Proteome of mouse back skin with imiquimod-induced psoriasiform dermatitis, untreated or treated with zileuton, cligosiban or anti-IL-17RA antibody (rows 1–69 of 552)

Adult mice received imiquimod cream on the back skin for a week, a standard model of psoriasis-like inflammation driven by TLR7 activation and the IL-23/IL-17 axis. Control mice got only a vehicle gel. From day 3, imiquimod-treated mice also received vehicle gel, topical zileuton (a 5-lipoxygenase/ALOX5 inhibitor that blocks leukotriene synthesis), topical cligosiban (an oxytocin receptor antagonist), or injections of an antibody blocking the IL-17 receptor A as a positive control. Whole back skin was then analysed by label-free mass spectrometry.

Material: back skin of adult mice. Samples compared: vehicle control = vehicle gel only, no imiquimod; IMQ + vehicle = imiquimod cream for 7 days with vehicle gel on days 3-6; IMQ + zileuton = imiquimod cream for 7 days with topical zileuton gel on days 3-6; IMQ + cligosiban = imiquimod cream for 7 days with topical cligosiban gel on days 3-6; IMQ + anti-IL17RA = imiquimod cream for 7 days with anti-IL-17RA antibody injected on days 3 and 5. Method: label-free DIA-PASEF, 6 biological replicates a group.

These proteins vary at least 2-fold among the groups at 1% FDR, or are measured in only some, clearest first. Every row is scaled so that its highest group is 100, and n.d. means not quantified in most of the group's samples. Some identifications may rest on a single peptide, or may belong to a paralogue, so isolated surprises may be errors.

{"Gene name": "S100a9", "Name": "Protein S100-A9", "vehicle control": "<1", "IMQ + vehicle": 100, "IMQ + zileuton": 34, "IMQ + cligosiban": 39, "IMQ + anti-IL17RA": 42}
{"Gene name": "Krt6b", "Name": "Keratin, type II cytoskeletal 6B", "vehicle control": 1, "IMQ + vehicle": 100, "IMQ + zileuton": 100, "IMQ + cligosiban": 74, "IMQ + anti-IL17RA": 56}
{"Gene name": "Krt71", "Name": "Keratin, type II cytoskeletal 71", "vehicle control": 100, "IMQ + vehicle": 1, "IMQ + zileuton": 1, "IMQ + cligosiban": "<1", "IMQ + anti-IL17RA": "<1"}
{"Gene name": "Krt77", "Name": "Keratin, type II cytoskeletal 1b", "vehicle control": 100, "IMQ + vehicle": 5, "IMQ + zileuton": "<1", "IMQ + cligosiban": "<1", "IMQ + anti-IL17RA": "<1"}
{"Gene name": "Krt16", "Name": "Keratin, type I cytoskeletal 16", "vehicle control": 3, "IMQ + vehicle": 100, "IMQ + zileuton": 82, "IMQ + cligosiban": 74, "IMQ + anti-IL17RA": 70}
{"Gene name": "Ighg/Ighg2a", "Name": "Ig gamma-2A chain C region, A allele", "vehicle control": 3, "IMQ + vehicle": 87, "IMQ + zileuton": 59, "IMQ + cligosiban": 75, "IMQ + anti-IL17RA": 100}
{"Gene name": "Ngp", "Name": "Neutrophilic granule protein", "vehicle control": "<1", "IMQ + vehicle": 100, "IMQ + zileuton": 10, "IMQ + cligosiban": 4, "IMQ + anti-IL17RA": 6}
{"Gene name": "Chil3", "Name": "Chitinase-like protein 3", "vehicle control": "<1", "IMQ + vehicle": 100, "IMQ + zileuton": 24, "IMQ + cligosiban": 9, "IMQ + anti-IL17RA": 15}
{"Gene name": "Rptn", "Name": "Repetin", "vehicle control": 4, "IMQ + vehicle": 68, "IMQ + zileuton": 92, "IMQ + cligosiban": 100, "IMQ + anti-IL17RA": 94}
{"Gene name": "Orm2", "Name": "Alpha-1-acid glycoprotein 2", "vehicle control": 3, "IMQ + vehicle": 77, "IMQ + zileuton": 78, "IMQ + cligosiban": 71, "IMQ + anti-IL17RA": 100}
{"Gene name": "Il36a", "Name": "Interleukin-36 alpha", "vehicle control": 3, "IMQ + vehicle": 100, "IMQ + zileuton": 82, "IMQ + cligosiban": 78, "IMQ + anti-IL17RA": 98}
{"Gene name": "Stfa3", "Name": "Stefin-3", "vehicle control": 5, "IMQ + vehicle": 95, "IMQ + zileuton": 71, "IMQ + cligosiban": 96, "IMQ + anti-IL17RA": 100}
{"Gene name": "Crym", "Name": "Ketimine reductase mu-crystallin", "vehicle control": 100, "IMQ + vehicle": 6, "IMQ + zileuton": 5, "IMQ + cligosiban": 6, "IMQ + anti-IL17RA": 7}
{"Gene name": "Ltf", "Name": "Lactotransferrin", "vehicle control": 2, "IMQ + vehicle": 100, "IMQ + zileuton": 13, "IMQ + cligosiban": 7, "IMQ + anti-IL17RA": 8}
{"Gene name": "Mpo", "Name": "Myeloperoxidase", "vehicle control": 3, "IMQ + vehicle": 100, "IMQ + zileuton": 15, "IMQ + cligosiban": 8, "IMQ + anti-IL17RA": 9}
{"Gene name": "Krt6a", "Name": "Keratin, type II cytoskeletal 6A", "vehicle control": 9, "IMQ + vehicle": 100, "IMQ + zileuton": 91, "IMQ + cligosiban": 76, "IMQ + anti-IL17RA": 68}
{"Gene name": "Hp", "Name": "Haptoglobin", "vehicle control": 5, "IMQ + vehicle": 100, "IMQ + zileuton": 44, "IMQ + cligosiban": 57, "IMQ + anti-IL17RA": 69}
{"Gene name": "Stfa1", "Name": "Stefin-1", "vehicle control": 6, "IMQ + vehicle": 82, "IMQ + zileuton": 100, "IMQ + cligosiban": 84, "IMQ + anti-IL17RA": 71}
{"Gene name": "S100a8", "Name": "Protein S100-A8", "vehicle control": 3, "IMQ + vehicle": 100, "IMQ + zileuton": 29, "IMQ + cligosiban": 37, "IMQ + anti-IL17RA": 48}
{"Gene name": "Ctsg", "Name": "Cathepsin G", "vehicle control": 2, "IMQ + vehicle": 100, "IMQ + zileuton": 12, "IMQ + cligosiban": 8, "IMQ + anti-IL17RA": 10}
{"Gene name": "Igkc", "Name": "Immunoglobulin kappa constant", "vehicle control": 10, "IMQ + vehicle": 100, "IMQ + zileuton": 73, "IMQ + cligosiban": 80, "IMQ + anti-IL17RA": 77}
{"Gene name": "Retnlg", "Name": "Resistin-like gamma", "vehicle control": 4, "IMQ + vehicle": 100, "IMQ + zileuton": 19, "IMQ + cligosiban": 8, "IMQ + anti-IL17RA": 14}
{"Gene name": "Chi3l1", "Name": "Chitinase-3-like protein 1", "vehicle control": 7, "IMQ + vehicle": 100, "IMQ + zileuton": 51, "IMQ + cligosiban": 55, "IMQ + anti-IL17RA": 68}
{"Gene name": "Ighg2b", "Name": "Immunoglobulin heavy constant gamma 2B", "vehicle control": 11, "IMQ + vehicle": 100, "IMQ + zileuton": 67, "IMQ + cligosiban": 79, "IMQ + anti-IL17RA": 96}
{"Gene name": "Tgm3", "Name": "Protein-glutamine gamma-glutamyltransferase E", "vehicle control": 16, "IMQ + vehicle": 100, "IMQ + zileuton": 90, "IMQ + cligosiban": 89, "IMQ + anti-IL17RA": 83}
{"Gene name": "Igkv6-17", "Name": "Immunoglobulin kappa chain variable 6-17", "vehicle control": 8, "IMQ + vehicle": 100, "IMQ + zileuton": 85, "IMQ + cligosiban": 73, "IMQ + anti-IL17RA": 54}
{"Gene name": "Gk", "Name": "Glycerol kinase", "vehicle control": 17, "IMQ + vehicle": 100, "IMQ + zileuton": 60, "IMQ + cligosiban": 50, "IMQ + anti-IL17RA": 58}
{"Gene name": "Glrx", "Name": "Glutaredoxin-1", "vehicle control": 14, "IMQ + vehicle": 87, "IMQ + zileuton": 55, "IMQ + cligosiban": 80, "IMQ + anti-IL17RA": 100}
{"Gene name": "Skap2", "Name": "Src kinase-associated phosphoprotein 2", "vehicle control": 17, "IMQ + vehicle": 100, "IMQ + zileuton": 63, "IMQ + cligosiban": 62, "IMQ + anti-IL17RA": 75}
{"Gene name": "Il36g", "Name": "Interleukin-36 gamma", "vehicle control": 15, "IMQ + vehicle": 100, "IMQ + zileuton": 68, "IMQ + cligosiban": 55, "IMQ + anti-IL17RA": 64}
{"Gene name": "Sec14l4", "Name": "SEC14-like protein 4", "vehicle control": 100, "IMQ + vehicle": 15, "IMQ + zileuton": 13, "IMQ + cligosiban": 18, "IMQ + anti-IL17RA": 17}
{"Gene name": "Itgb2", "Name": "Integrin beta-2", "vehicle control": 14, "IMQ + vehicle": 100, "IMQ + zileuton": 60, "IMQ + cligosiban": 60, "IMQ + anti-IL17RA": 72}
{"Gene name": "Prss27", "Name": "Serine protease 27", "vehicle control": 13, "IMQ + vehicle": 100, "IMQ + zileuton": 49, "IMQ + cligosiban": 48, "IMQ + anti-IL17RA": 57}
{"Gene name": "Lcn2", "Name": "Neutrophil gelatinase-associated lipocalin", "vehicle control": 2, "IMQ + vehicle": 100, "IMQ + zileuton": 22, "IMQ + cligosiban": 9, "IMQ + anti-IL17RA": 11}
{"Gene name": "Itgam", "Name": "Integrin alpha-M", "vehicle control": 15, "IMQ + vehicle": 100, "IMQ + zileuton": 69, "IMQ + cligosiban": 65, "IMQ + anti-IL17RA": 80}
{"Gene name": "Pla2g4e", "Name": "Cytosolic phospholipase A2 epsilon", "vehicle control": 19, "IMQ + vehicle": 100, "IMQ + zileuton": 64, "IMQ + cligosiban": 51, "IMQ + anti-IL17RA": 57}
{"Gene name": "Krt81", "Name": "Keratin, type II cuticular Hb1", "vehicle control": 100, "IMQ + vehicle": 2, "IMQ + zileuton": "n.d.", "IMQ + cligosiban": "n.d.", "IMQ + anti-IL17RA": "n.d."}
{"Gene name": "Il36rn", "Name": "Interleukin-36 receptor antagonist protein", "vehicle control": 20, "IMQ + vehicle": 77, "IMQ + zileuton": 91, "IMQ + cligosiban": 88, "IMQ + anti-IL17RA": 100}
{"Gene name": "Sprr1b", "Name": "Cornifin-B", "vehicle control": 10, "IMQ + vehicle": 100, "IMQ + zileuton": 79, "IMQ + cligosiban": 77, "IMQ + anti-IL17RA": 62}
{"Gene name": "Hck", "Name": "Tyrosine-protein kinase HCK", "vehicle control": 17, "IMQ + vehicle": 100, "IMQ + zileuton": 65, "IMQ + cligosiban": 61, "IMQ + anti-IL17RA": 75}
{"Gene name": "Trex2", "Name": "Three prime repair exonuclease 2", "vehicle control": 18, "IMQ + vehicle": 100, "IMQ + zileuton": 69, "IMQ + cligosiban": 65, "IMQ + anti-IL17RA": 76}
{"Gene name": "Pdcd4", "Name": "Programmed cell death protein 4", "vehicle control": 100, "IMQ + vehicle": 22, "IMQ + zileuton": 33, "IMQ + cligosiban": 39, "IMQ + anti-IL17RA": 38}
{"Gene name": "Myh14", "Name": "Myosin-14", "vehicle control": 100, "IMQ + vehicle": 32, "IMQ + zileuton": 22, "IMQ + cligosiban": 24, "IMQ + anti-IL17RA": 24}
{"Gene name": "Lrrc15", "Name": "Leucine-rich repeat-containing protein 15", "vehicle control": 100, "IMQ + vehicle": 11, "IMQ + zileuton": 15, "IMQ + cligosiban": 17, "IMQ + anti-IL17RA": 15}
{"Gene name": "Cd14", "Name": "Monocyte differentiation antigen CD14", "vehicle control": 23, "IMQ + vehicle": 100, "IMQ + zileuton": 78, "IMQ + cligosiban": 75, "IMQ + anti-IL17RA": 95}
{"Gene name": "Ncf4", "Name": "Neutrophil cytosol factor 4", "vehicle control": 16, "IMQ + vehicle": 100, "IMQ + zileuton": 41, "IMQ + cligosiban": 36, "IMQ + anti-IL17RA": 52}
{"Gene name": "Lyz2", "Name": "Lysozyme C-2", "vehicle control": 13, "IMQ + vehicle": 100, "IMQ + zileuton": 28, "IMQ + cligosiban": 23, "IMQ + anti-IL17RA": 26}
{"Gene name": "Pla2g4b", "Name": "Cytosolic phospholipase A2 beta", "vehicle control": 14, "IMQ + vehicle": 100, "IMQ + zileuton": 42, "IMQ + cligosiban": 30, "IMQ + anti-IL17RA": 41}
{"Gene name": "Sdr9c7", "Name": "Short-chain dehydrogenase/reductase family 9C member 7", "vehicle control": 16, "IMQ + vehicle": 100, "IMQ + zileuton": 58, "IMQ + cligosiban": 57, "IMQ + anti-IL17RA": 60}
{"Gene name": "Sardh", "Name": "Sarcosine dehydrogenase, mitochondrial", "vehicle control": 100, "IMQ + vehicle": 18, "IMQ + zileuton": 32, "IMQ + cligosiban": 26, "IMQ + anti-IL17RA": 22}
{"Gene name": "Gsdmc", "Name": "Gasdermin-C", "vehicle control": 16, "IMQ + vehicle": 68, "IMQ + zileuton": 92, "IMQ + cligosiban": 100, "IMQ + anti-IL17RA": 87}
{"Gene name": "Rbp2", "Name": "Retinol-binding protein 2", "vehicle control": 23, "IMQ + vehicle": 88, "IMQ + zileuton": 91, "IMQ + cligosiban": 99, "IMQ + anti-IL17RA": 100}
{"Gene name": "Padi3", "Name": "Protein-arginine deiminase type-3", "vehicle control": 100, "IMQ + vehicle": 18, "IMQ + zileuton": 9, "IMQ + cligosiban": 7, "IMQ + anti-IL17RA": 4}
{"Gene name": "Pglyrp1", "Name": "Peptidoglycan recognition protein 1", "vehicle control": "n.d.", "IMQ + vehicle": 100, "IMQ + zileuton": 13, "IMQ + cligosiban": 5, "IMQ + anti-IL17RA": 7}
{"Gene name": "Camp", "Name": "Cathelicidin antimicrobial peptide", "vehicle control": "n.d.", "IMQ + vehicle": 100, "IMQ + zileuton": 10, "IMQ + cligosiban": 6, "IMQ + anti-IL17RA": 9}
{"Gene name": "Csta", "Name": "Cystatin-A", "vehicle control": 16, "IMQ + vehicle": 100, "IMQ + zileuton": 55, "IMQ + cligosiban": 57, "IMQ + anti-IL17RA": 70}
{"Gene name": "Endou", "Name": "Uridylate-specific endoribonuclease", "vehicle control": 23, "IMQ + vehicle": 100, "IMQ + zileuton": 90, "IMQ + cligosiban": 76, "IMQ + anti-IL17RA": 86}
{"Gene name": "Vav1", "Name": "Proto-oncogene vav", "vehicle control": 22, "IMQ + vehicle": 100, "IMQ + zileuton": 71, "IMQ + cligosiban": 64, "IMQ + anti-IL17RA": 80}
{"Gene name": "P06330", "Name": "Ig heavy chain V region AC38 205.12", "vehicle control": 14, "IMQ + vehicle": 100, "IMQ + zileuton": 73, "IMQ + cligosiban": 92, "IMQ + anti-IL17RA": 97}
{"Gene name": "Ncf2", "Name": "Neutrophil cytosol factor 2", "vehicle control": 22, "IMQ + vehicle": 100, "IMQ + zileuton": 45, "IMQ + cligosiban": 45, "IMQ + anti-IL17RA": 57}
{"Gene name": "Rac2", "Name": "Ras-related C3 botulinum toxin substrate 2", "vehicle control": 14, "IMQ + vehicle": 100, "IMQ + zileuton": 44, "IMQ + cligosiban": 43, "IMQ + anti-IL17RA": 40}
{"Gene name": "Il36b", "Name": "Interleukin-36 beta", "vehicle control": 18, "IMQ + vehicle": 80, "IMQ + zileuton": 97, "IMQ + cligosiban": 93, "IMQ + anti-IL17RA": 100}
{"Gene name": "Fabp5", "Name": "Fatty acid-binding protein 5", "vehicle control": 21, "IMQ + vehicle": 77, "IMQ + zileuton": 100, "IMQ + cligosiban": 93, "IMQ + anti-IL17RA": 98}
{"Gene name": "Urah", "Name": "5-hydroxyisourate hydrolase", "vehicle control": 18, "IMQ + vehicle": 100, "IMQ + zileuton": 57, "IMQ + cligosiban": 77, "IMQ + anti-IL17RA": 93}
{"Gene name": "P01801", "Name": "Ig heavy chain V-III region J606", "vehicle control": 17, "IMQ + vehicle": 100, "IMQ + zileuton": 67, "IMQ + cligosiban": 94, "IMQ + anti-IL17RA": 89}
{"Gene name": "Degs1", "Name": "Sphingolipid delta(4)-desaturase DES1", "vehicle control": 26, "IMQ + vehicle": 100, "IMQ + zileuton": 77, "IMQ + cligosiban": 64, "IMQ + anti-IL17RA": 83}
{"Gene name": "Alox8", "Name": "Polyunsaturated fatty acid lipoxygenase ALOX8", "vehicle control": 10, "IMQ + vehicle": 100, "IMQ + zileuton": 17, "IMQ + cligosiban": 14, "IMQ + anti-IL17RA": 21}
{"Gene name": "Abca12", "Name": "Glucosylceramide transporter ABCA12", "vehicle control": 31, "IMQ + vehicle": 100, "IMQ + zileuton": 86, "IMQ + cligosiban": 74, "IMQ + anti-IL17RA": 77}
{"Gene name": "Cyp7b1", "Name": "Cytochrome P450 7B1", "vehicle control": 18, "IMQ + vehicle": 100, "IMQ + zileuton": 65, "IMQ + cligosiban": 57, "IMQ + anti-IL17RA": 70}

Imiquimod skin peaks in neutrophil granule proteins (Ngp, lactotransferrin, myeloperoxidase, cathepsin G, S100-A8/A9), while the hyperproliferative keratins Krt6a, Krt6b and Krt16 and Il36a rise across all imiquimod groups. All three treatments lower the neutrophil proteins sharply but leave these epidermal stress keratins largely elevated, and the hair keratins Krt71 and Krt77 stay at 5% or less of the control level in every imiquimod group. Haptoglobin, alpha-1-acid glycoprotein 2 and immunoglobulins partly reflect blood and serum in the tissue, and the injected antibody may add to the immunoglobulin signal in the anti-IL-17RA group.